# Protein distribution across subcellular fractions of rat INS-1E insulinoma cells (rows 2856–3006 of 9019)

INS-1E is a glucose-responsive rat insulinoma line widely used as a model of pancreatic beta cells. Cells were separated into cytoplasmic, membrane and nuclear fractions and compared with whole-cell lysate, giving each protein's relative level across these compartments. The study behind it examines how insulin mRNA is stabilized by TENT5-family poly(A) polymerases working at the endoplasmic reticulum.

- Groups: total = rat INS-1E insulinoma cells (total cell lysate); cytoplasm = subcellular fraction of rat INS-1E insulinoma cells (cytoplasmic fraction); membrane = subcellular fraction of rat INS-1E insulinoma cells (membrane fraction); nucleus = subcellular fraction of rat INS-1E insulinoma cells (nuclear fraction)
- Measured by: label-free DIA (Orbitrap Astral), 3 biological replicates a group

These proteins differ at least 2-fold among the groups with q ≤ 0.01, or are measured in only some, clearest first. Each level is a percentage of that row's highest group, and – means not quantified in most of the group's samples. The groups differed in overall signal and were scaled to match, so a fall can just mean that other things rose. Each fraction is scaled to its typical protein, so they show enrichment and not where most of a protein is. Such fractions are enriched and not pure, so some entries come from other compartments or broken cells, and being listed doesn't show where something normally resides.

{"gene name": "Zswim8", "protein": "Zinc finger, SWIM-type containing 8", "total": 46, "cytoplasm": 100, "membrane": 9, "nucleus": 18}
{"gene name": "Pold1", "protein": "DNA polymerase", "total": 55, "cytoplasm": 100, "membrane": 23, "nucleus": 9}
{"gene name": "Rpp30", "protein": "Ribonuclease P/MRP subunit p30", "total": 16, "cytoplasm": 8, "membrane": 20, "nucleus": 100}
{"gene name": "Abraxas2", "protein": "Abraxas 2, BRISC complex subunit", "total": 35, "cytoplasm": 100, "membrane": 8, "nucleus": 14}
{"gene name": "Irak1", "protein": "Interleukin-1 receptor-associated kinase 1", "total": 49, "cytoplasm": 100, "membrane": 8, "nucleus": 10}
{"gene name": "Inpp5j", "protein": "Phosphatidylinositol 4,5-bisphosphate 5-phosphatase A", "total": 36, "cytoplasm": 100, "membrane": 9, "nucleus": 8}
{"gene name": "Nectin3", "protein": "Nectin cell adhesion molecule 3", "total": 48, "cytoplasm": 7, "membrane": 53, "nucleus": 100}
{"gene name": "Ift22", "protein": "Intraflagellar transport protein 22 homolog", "total": 24, "cytoplasm": 100, "membrane": 9, "nucleus": 8}
{"gene name": "Phka1", "protein": "Phosphorylase b kinase regulatory subunit", "total": 34, "cytoplasm": 100, "membrane": 6, "nucleus": 10}
{"gene name": "Cep41", "protein": "Centrosomal protein of 41 kDa", "total": 44, "cytoplasm": 100, "membrane": 9, "nucleus": 43}
{"gene name": "Nfxl1", "protein": "Nuclear transcription factor, X-box binding-like 1", "total": 56, "cytoplasm": 6, "membrane": 100, "nucleus": 35}
{"gene name": "Glmn", "protein": "Glomulin, FKBP associated protein", "total": 37, "cytoplasm": 100, "membrane": 8, "nucleus": 20}
{"gene name": "Ppfibp1", "protein": "PPFIA binding protein 1", "total": 13, "cytoplasm": 7, "membrane": 10, "nucleus": 100}
{"gene name": "Mcee", "protein": "Methylmalonyl CoA epimerase", "total": 70, "cytoplasm": 3, "membrane": 100, "nucleus": 15}
{"gene name": "Ncapg2", "protein": "Non-SMC condensin II complex, subunit G2", "total": 38, "cytoplasm": 8, "membrane": 100, "nucleus": 38}
{"gene name": "Sfmbt2", "protein": "Scm-like with four mbt domains 2", "total": 9, "cytoplasm": "–", "membrane": 12, "nucleus": 100}
{"gene name": "Ppil4", "protein": "Peptidyl-prolyl cis-trans isomerase", "total": 33, "cytoplasm": 10, "membrane": 68, "nucleus": 100}
{"gene name": "Map3k4", "protein": "Mitogen-activated protein kinase kinase kinase 4", "total": 24, "cytoplasm": 100, "membrane": 5, "nucleus": 7}
{"gene name": "Tecpr1", "protein": "Tectonin beta-propeller repeat-containing protein 1", "total": 43, "cytoplasm": 100, "membrane": 6, "nucleus": 16}
{"gene name": "Cetn3", "protein": "Centrin-3", "total": 14, "cytoplasm": 11, "membrane": 6, "nucleus": 100}
{"gene name": "Epcam", "protein": "Epithelial cell adhesion molecule", "total": 44, "cytoplasm": 8, "membrane": 57, "nucleus": 100}
{"gene name": "Hnrnpul1", "protein": "Heterogeneous nuclear ribonucleoprotein U-like 1", "total": 38, "cytoplasm": 6, "membrane": 100, "nucleus": 54}
{"gene name": "Numb", "protein": "Protein numb homolog", "total": 34, "cytoplasm": 9, "membrane": 57, "nucleus": 100}
{"gene name": "Zfp512b", "protein": "Zinc finger protein 512B", "total": 43, "cytoplasm": 6, "membrane": 100, "nucleus": 80}
{"gene name": "Armh3", "protein": "Armadillo-like helical domain containing 3", "total": 51, "cytoplasm": 100, "membrane": 26, "nucleus": 6}
{"gene name": "Scrn2", "protein": "Secernin-2", "total": 28, "cytoplasm": 100, "membrane": "–", "nucleus": 3}
{"gene name": "Pibf1", "protein": "Progesterone immunomodulatory binding factor 1", "total": 13, "cytoplasm": 8, "membrane": 10, "nucleus": 100}
{"gene name": "Septin9", "protein": "Septin-9", "total": 35, "cytoplasm": 100, "membrane": 8, "nucleus": 7}
{"gene name": "Cks1b", "protein": "Cyclin-dependent kinases regulatory subunit", "total": 18, "cytoplasm": 100, "membrane": "–", "nucleus": 4}
{"gene name": "Dhrs7", "protein": "Dehydrogenase/reductase 7", "total": 35, "cytoplasm": 4, "membrane": 100, "nucleus": 15}
{"gene name": "Gcc1", "protein": "GRIP and coiled-coil domain-containing protein 1", "total": 36, "cytoplasm": 100, "membrane": 6, "nucleus": 9}
{"gene name": "Rab3c", "protein": "Ras-related protein Rab-3C", "total": 63, "cytoplasm": 7, "membrane": 89, "nucleus": 100}
{"gene name": "Ece1", "protein": "Endothelin-converting enzyme 1", "total": 73, "cytoplasm": 9, "membrane": 97, "nucleus": 100}
{"gene name": "Dtx3l", "protein": "E3 ubiquitin-protein ligase", "total": 13, "cytoplasm": 10, "membrane": 10, "nucleus": 100}
{"gene name": "St8sia1", "protein": "Alpha-N-acetylneuraminide alpha-2,8-sialyltransferase", "total": 48, "cytoplasm": 7, "membrane": 100, "nucleus": 34}
{"gene name": "Tjp3", "protein": "Tight junction protein 3", "total": 11, "cytoplasm": 7, "membrane": 10, "nucleus": 100}
{"gene name": "Cep170b", "protein": "Centrosomal protein 170B", "total": 21, "cytoplasm": 8, "membrane": 33, "nucleus": 100}
{"gene name": "Zfp462", "protein": "Zinc finger protein 462", "total": 12, "cytoplasm": "–", "membrane": 9, "nucleus": 100}
{"gene name": "Polr1g", "protein": "DNA-directed RNA polymerase I subunit RPA34", "total": 30, "cytoplasm": 5, "membrane": 100, "nucleus": 28}
{"gene name": "Ndufs3", "protein": "NADH dehydrogenase [ubiquinone] iron-sulfur protein 3, mitochondrial", "total": 11, "cytoplasm": "–", "membrane": 16, "nucleus": 100}
{"gene name": "Ccnk", "protein": "Cyclin-K", "total": 48, "cytoplasm": 8, "membrane": 100, "nucleus": 78}
{"gene name": "Syk", "protein": "Tyrosine-protein kinase SYK", "total": 30, "cytoplasm": 100, "membrane": 6, "nucleus": 5}
{"gene name": "Zfp280d", "protein": "Zinc finger protein 280D", "total": 9, "cytoplasm": "–", "membrane": 14, "nucleus": 100}
{"gene name": "Ppm1l", "protein": "Protein phosphatase, Mg2+/Mn2+ dependent, 1L", "total": 52, "cytoplasm": 4, "membrane": 100, "nucleus": 81}
{"gene name": "Tcerg1", "protein": "Transcription elongation regulator 1", "total": 46, "cytoplasm": 9, "membrane": 100, "nucleus": 99}
{"gene name": "Ctsl", "protein": "Procathepsin L", "total": 49, "cytoplasm": 10, "membrane": 100, "nucleus": 15}
{"gene name": "Elac2", "protein": "Zinc phosphodiesterase ELAC protein 2", "total": 55, "cytoplasm": 100, "membrane": 41, "nucleus": 11}
{"gene name": "Tbc1d22a", "protein": "TBC1 domain family, member 22a", "total": 52, "cytoplasm": 100, "membrane": 16, "nucleus": 9}
{"gene name": "Ppp1r12b", "protein": "Protein phosphatase 1 regulatory subunit", "total": 14, "cytoplasm": 9, "membrane": 12, "nucleus": 100}
{"gene name": "Eya3", "protein": "Eyes absent homolog", "total": 48, "cytoplasm": 100, "membrane": 9, "nucleus": 7}
{"gene name": "Fkbp3", "protein": "peptidylprolyl isomerase", "total": 67, "cytoplasm": 100, "membrane": 94, "nucleus": 6}
{"gene name": "Btaf1", "protein": "B-TFIID TATA-box binding protein associated factor 1", "total": 51, "cytoplasm": 100, "membrane": 18, "nucleus": 11}
{"gene name": "Cttnbp2nl", "protein": "CTTNBP2 N-terminal like", "total": 33, "cytoplasm": 100, "membrane": 7, "nucleus": 8}
{"gene name": "Mrpl43", "protein": "Large ribosomal subunit protein mL43", "total": 35, "cytoplasm": "–", "membrane": 100, "nucleus": 7}
{"gene name": "Fam117a", "protein": "Family with sequence similarity 117, member A", "total": 27, "cytoplasm": 100, "membrane": 6, "nucleus": 12}
{"gene name": "Cct4", "protein": "T-complex protein 1 subunit delta", "total": 36, "cytoplasm": 100, "membrane": 33, "nucleus": 8}
{"gene name": "Cct7", "protein": "T-complex protein 1 subunit eta", "total": 39, "cytoplasm": 100, "membrane": 34, "nucleus": 9}
{"gene name": "Wdr6", "protein": "tRNA (34-2'-O)-methyltransferase regulator WDR6", "total": 35, "cytoplasm": 100, "membrane": 9, "nucleus": 26}
{"gene name": "Ctnnal1", "protein": "Alpha-catulin", "total": 19, "cytoplasm": 20, "membrane": 10, "nucleus": 100}
{"gene name": "Fam133b", "protein": "Protein FAM133B", "total": 16, "cytoplasm": 7, "membrane": 41, "nucleus": 100}
{"gene name": "Csnk1g1", "protein": "non-specific serine/threonine protein kinase", "total": 20, "cytoplasm": 5, "membrane": 36, "nucleus": 100}
{"gene name": "Riok3", "protein": "Serine/threonine-protein kinase RIO3", "total": 43, "cytoplasm": 100, "membrane": 9, "nucleus": 13}
{"gene name": "Cenpb", "protein": "Major centromere autoantigen B", "total": 7, "cytoplasm": "–", "membrane": 5, "nucleus": 100}
{"gene name": "Msto1", "protein": "Protein misato homolog 1", "total": 41, "cytoplasm": 100, "membrane": 6, "nucleus": 8}
{"gene name": "Zfyve16", "protein": "Zinc finger FYVE domain-containing protein 16", "total": 38, "cytoplasm": 100, "membrane": 7, "nucleus": 6}
{"gene name": "Ing5", "protein": "Inhibitor of growth protein", "total": 9, "cytoplasm": "–", "membrane": 7, "nucleus": 100}
{"gene name": "Tomm40", "protein": "Translocase of outer mitochondrial membrane 40", "total": 10, "cytoplasm": "–", "membrane": 8, "nucleus": 100}
{"gene name": "Smyd3", "protein": "Histone-lysine N-methyltransferase SMYD3", "total": 27, "cytoplasm": 100, "membrane": 8, "nucleus": 6}
{"gene name": "Camkk1", "protein": "Calcium/calmodulin-dependent protein kinase kinase 1", "total": 39, "cytoplasm": 100, "membrane": "–", "nucleus": 4}
{"gene name": "Hgh1", "protein": "Protein HGH1 homolog", "total": 30, "cytoplasm": 100, "membrane": 9, "nucleus": 7}
{"gene name": "Cul2", "protein": "Cullin 2", "total": 41, "cytoplasm": 100, "membrane": 9, "nucleus": 13}
{"gene name": "Pou3f2", "protein": "POU domain, class 3, transcription factor 2", "total": 40, "cytoplasm": 7, "membrane": 100, "nucleus": 42}
{"gene name": "Mphosph10", "protein": "U3 small nucleolar ribonucleoprotein protein MPP10", "total": 8, "cytoplasm": "–", "membrane": 10, "nucleus": 100}
{"gene name": "Fam184a", "protein": "Family with sequence similarity 184, member A", "total": 40, "cytoplasm": 100, "membrane": 11, "nucleus": 34}
{"gene name": "Sybu", "protein": "Syntabulin", "total": 7, "cytoplasm": "–", "membrane": 13, "nucleus": 100}
{"gene name": "Fabp3", "protein": "Fatty acid-binding protein, heart", "total": 19, "cytoplasm": 100, "membrane": 1, "nucleus": "–"}
{"gene name": "Kif13b", "protein": "Kinesin family member 13B", "total": 41, "cytoplasm": 100, "membrane": 10, "nucleus": 10}
{"gene name": "Zcchc7", "protein": "Zinc finger CCHC domain-containing protein 7", "total": 9, "cytoplasm": "–", "membrane": 8, "nucleus": 100}
{"gene name": "Dusp23", "protein": "Dual specificity protein phosphatase 23", "total": 37, "cytoplasm": 100, "membrane": 6, "nucleus": "–"}
{"gene name": "Ssb", "protein": "Small RNA binding exonuclease protection factor La", "total": 18, "cytoplasm": 21, "membrane": 9, "nucleus": 100}
{"gene name": "Jade3", "protein": "Jade family PHD finger 3", "total": 26, "cytoplasm": 9, "membrane": 50, "nucleus": 100}
{"gene name": "Mcm2", "protein": "DNA replication licensing factor MCM2", "total": 43, "cytoplasm": 79, "membrane": 9, "nucleus": 100}
{"gene name": "Pdcl", "protein": "Phosducin-like protein", "total": 39, "cytoplasm": 100, "membrane": 12, "nucleus": 6}
{"gene name": "Rab28", "protein": "Ras-related protein Rab-28", "total": 39, "cytoplasm": 100, "membrane": 8, "nucleus": 7}
{"gene name": "Rig1", "protein": "RNA helicase", "total": 24, "cytoplasm": 100, "membrane": 3, "nucleus": "–"}
{"gene name": "Ptms", "protein": "Parathymosin", "total": 12, "cytoplasm": 100, "membrane": 3, "nucleus": 3}
{"gene name": "Tbc1d22b", "protein": "TBC domain-containing protein", "total": 40, "cytoplasm": 100, "membrane": 10, "nucleus": 4}
{"gene name": "ENSRNOG00000065506", "protein": "Uncharacterized protein", "total": 11, "cytoplasm": 6, "membrane": 5, "nucleus": 100}
{"gene name": "Ripk1", "protein": "Receptor-interacting serine/threonine-protein kinase 1", "total": 43, "cytoplasm": 100, "membrane": 6, "nucleus": 8}
{"gene name": "Eps15", "protein": "Epidermal growth factor receptor pathway substrate 15", "total": 19, "cytoplasm": 13, "membrane": 9, "nucleus": 100}
{"gene name": "Mlxip", "protein": "MLX interacting protein", "total": 28, "cytoplasm": 100, "membrane": 6, "nucleus": 13}
{"gene name": "Rundc3b", "protein": "RUN domain-containing protein 3B", "total": 50, "cytoplasm": 9, "membrane": 100, "nucleus": 95}
{"gene name": "Adrm1", "protein": "Proteasomal ubiquitin receptor ADRM1", "total": 36, "cytoplasm": 100, "membrane": 15, "nucleus": 8}
{"gene name": "St14", "protein": "Suppressor of tumorigenicity 14 protein homolog", "total": 48, "cytoplasm": 7, "membrane": 56, "nucleus": 100}
{"gene name": "Abca2", "protein": "ATP-binding cassette sub-family A member 2", "total": 39, "cytoplasm": 8, "membrane": 100, "nucleus": 21}
{"gene name": "Ssh2", "protein": "protein-serine/threonine phosphatase", "total": 32, "cytoplasm": 100, "membrane": 6, "nucleus": 44}
{"gene name": "Ablim3", "protein": "Actin binding LIM protein family, member 3", "total": 7, "cytoplasm": 7, "membrane": "–", "nucleus": 100}
{"gene name": "Septin10", "protein": "Septin-10", "total": 43, "cytoplasm": 100, "membrane": 7, "nucleus": 8}
{"gene name": "Phf6", "protein": "PHD finger protein 6", "total": 34, "cytoplasm": 8, "membrane": 100, "nucleus": 17}
{"gene name": "ENSRNOG00000065597", "protein": "Zinc finger protein 668", "total": 16, "cytoplasm": 9, "membrane": 9, "nucleus": 100}
{"gene name": "Ap3b2", "protein": "AP-3 complex subunit beta", "total": 39, "cytoplasm": 100, "membrane": 15, "nucleus": 8}
{"gene name": "Uchl3", "protein": "Ubiquitin carboxyl-terminal hydrolase isozyme L3", "total": 28, "cytoplasm": 100, "membrane": 2, "nucleus": 3}
{"gene name": "Cyth2", "protein": "Cytohesin-2", "total": 34, "cytoplasm": 100, "membrane": 9, "nucleus": 31}
{"gene name": "Slc39a10", "protein": "Solute carrier family 39 member 10", "total": 31, "cytoplasm": 7, "membrane": 26, "nucleus": 100}
{"gene name": "Chchd6", "protein": "MICOS complex subunit Mic25", "total": 13, "cytoplasm": "–", "membrane": 11, "nucleus": 100}
{"gene name": "Fkbp15", "protein": "peptidylprolyl isomerase", "total": 35, "cytoplasm": 10, "membrane": 100, "nucleus": 14}
{"gene name": "Clip2", "protein": "CAP-GLY domain containing linker protein 2", "total": 32, "cytoplasm": 9, "membrane": 100, "nucleus": 11}
{"gene name": "Cwc22", "protein": "Pre-mRNA-splicing factor CWC22 homolog", "total": 12, "cytoplasm": "–", "membrane": 9, "nucleus": 100}
{"gene name": "Actn2", "protein": "Actinin alpha 2", "total": 6, "cytoplasm": "–", "membrane": "–", "nucleus": 100}
{"gene name": "Orc1", "protein": "Origin recognition complex subunit 1", "total": 10, "cytoplasm": "–", "membrane": 15, "nucleus": 100}
{"gene name": "Srr", "protein": "Serine racemase", "total": 34, "cytoplasm": 100, "membrane": 3, "nucleus": 2}
{"gene name": "Ctsd", "protein": "Cathepsin D", "total": 55, "cytoplasm": 6, "membrane": 100, "nucleus": 24}
{"gene name": "Plekhg6", "protein": "Pleckstrin homology and RhoGEF domain containing G6", "total": 5, "cytoplasm": "–", "membrane": 4, "nucleus": 100}
{"gene name": "Cct3", "protein": "T-complex protein 1 subunit gamma", "total": 39, "cytoplasm": 100, "membrane": 41, "nucleus": 9}
{"gene name": "Nfu1", "protein": "NFU1 iron-sulfur cluster scaffold homolog, mitochondrial", "total": 35, "cytoplasm": 3, "membrane": 100, "nucleus": 17}
{"gene name": "Ulk3", "protein": "Serine/threonine-protein kinase ULK3", "total": 38, "cytoplasm": 100, "membrane": 9, "nucleus": 32}
{"gene name": "Psmc6", "protein": "26S proteasome regulatory subunit 10B", "total": 50, "cytoplasm": 100, "membrane": 30, "nucleus": 8}
{"gene name": "Clip1", "protein": "CAP-GLY domain containing linker protein 1", "total": 23, "cytoplasm": 100, "membrane": 13, "nucleus": 11}
{"gene name": "Mcm3", "protein": "DNA replication licensing factor MCM3", "total": 40, "cytoplasm": 74, "membrane": 9, "nucleus": 100}
{"gene name": "Ddx39b", "protein": "Spliceosome RNA helicase Ddx39b", "total": 14, "cytoplasm": 9, "membrane": 11, "nucleus": 100}
{"gene name": "Pctp", "protein": "Phosphatidylcholine transfer protein", "total": 40, "cytoplasm": 100, "membrane": 3, "nucleus": 7}
{"gene name": "Nop10", "protein": "H/ACA ribonucleoprotein complex subunit 3", "total": 17, "cytoplasm": 8, "membrane": 38, "nucleus": 100}
{"gene name": "G6pc1", "protein": "Proteasome activator complex subunit 3", "total": 55, "cytoplasm": 100, "membrane": 10, "nucleus": 11}
{"gene name": "Ccdc186", "protein": "Ccdc186", "total": 33, "cytoplasm": 100, "membrane": 20, "nucleus": 9}
{"gene name": "Pard6b", "protein": "Par-6 family cell polarity regulator beta", "total": 37, "cytoplasm": 100, "membrane": 9, "nucleus": 34}
{"gene name": "Cuta", "protein": "Protein CutA", "total": 19, "cytoplasm": 100, "membrane": 21, "nucleus": 6}
{"gene name": "Numbl", "protein": "Numb-like protein", "total": 27, "cytoplasm": 8, "membrane": 43, "nucleus": 100}
{"gene name": "Thnsl2", "protein": "Threonine synthase-like 2", "total": 35, "cytoplasm": 100, "membrane": "–", "nucleus": 6}
{"gene name": "Zfp276", "protein": "Zinc finger protein 276", "total": 9, "cytoplasm": "–", "membrane": 9, "nucleus": 100}
{"gene name": "Sesn1", "protein": "Sestrin 1", "total": 36, "cytoplasm": 100, "membrane": 5, "nucleus": 10}
{"gene name": "Phc1", "protein": "Polyhomeotic homolog 1", "total": 17, "cytoplasm": 4, "membrane": 32, "nucleus": 100}
{"gene name": "Dctn5", "protein": "Dynactin subunit 5", "total": 33, "cytoplasm": 100, "membrane": 9, "nucleus": 23}
{"gene name": "Rbm5", "protein": "RNA-binding protein 5", "total": 9, "cytoplasm": 5, "membrane": 10, "nucleus": 100}
{"gene name": "Znrd2", "protein": "Zinc ribbon domain containing 2", "total": 23, "cytoplasm": 100, "membrane": 5, "nucleus": 18}
{"gene name": "Cwc15", "protein": "Spliceosome-associated protein CWC15 homolog", "total": 20, "cytoplasm": 9, "membrane": 32, "nucleus": 100}
{"gene name": "Ttyh2", "protein": "Protein tweety homolog", "total": 67, "cytoplasm": 7, "membrane": 100, "nucleus": 53}
{"gene name": "Zgpat", "protein": "Zinc finger CCCH-type with G patch domain-containing protein", "total": 25, "cytoplasm": 7, "membrane": 39, "nucleus": 100}
{"gene name": "Ywhae", "protein": "14-3-3 protein epsilon", "total": 36, "cytoplasm": 100, "membrane": 8, "nucleus": 16}
{"gene name": "Nedd8", "protein": "Ubiquitin-like protein NEDD8", "total": 100, "cytoplasm": 46, "membrane": 3, "nucleus": 32}
{"gene name": "Dnajc19", "protein": "Mitochondrial import inner membrane translocase subunit TIM14", "total": 39, "cytoplasm": "–", "membrane": 100, "nucleus": 9}
{"gene name": "Tln2", "protein": "Talin 2", "total": 32, "cytoplasm": 100, "membrane": 10, "nucleus": 19}
{"gene name": "Rpp38", "protein": "Ribonuclease P/MRP subunit p38", "total": 13, "cytoplasm": 9, "membrane": 12, "nucleus": 100}
{"gene name": "Kansl3", "protein": "KAT8 regulatory NSL complex subunit 3", "total": 38, "cytoplasm": 12, "membrane": 87, "nucleus": 100}
{"gene name": "Slx9", "protein": "SLX9 ribosome biogenesis factor", "total": 16, "cytoplasm": 12, "membrane": 10, "nucleus": 100}
{"gene name": "Aurkb", "protein": "Aurora kinase B", "total": 21, "cytoplasm": 9, "membrane": 20, "nucleus": 100}
{"gene name": "Cep170", "protein": "Centrosomal protein 170", "total": 18, "cytoplasm": 8, "membrane": 28, "nucleus": 100}
{"gene name": "Igfbp7", "protein": "Insulin-like growth factor binding protein 7", "total": 59, "cytoplasm": 8, "membrane": 100, "nucleus": 79}
{"gene name": "Lzic", "protein": "Protein LZIC", "total": 21, "cytoplasm": 100, "membrane": "–", "nucleus": 3}
{"gene name": "Dhx8", "protein": "ATP-dependent RNA helicase DHX8", "total": 12, "cytoplasm": 12, "membrane": 10, "nucleus": 100}
{"gene name": "Sp110", "protein": "Sp110 nuclear body protein", "total": 11, "cytoplasm": "–", "membrane": 12, "nucleus": 100}
{"gene name": "Vamp7", "protein": "Vesicle-associated membrane protein 7", "total": 45, "cytoplasm": 10, "membrane": 100, "nucleus": 29}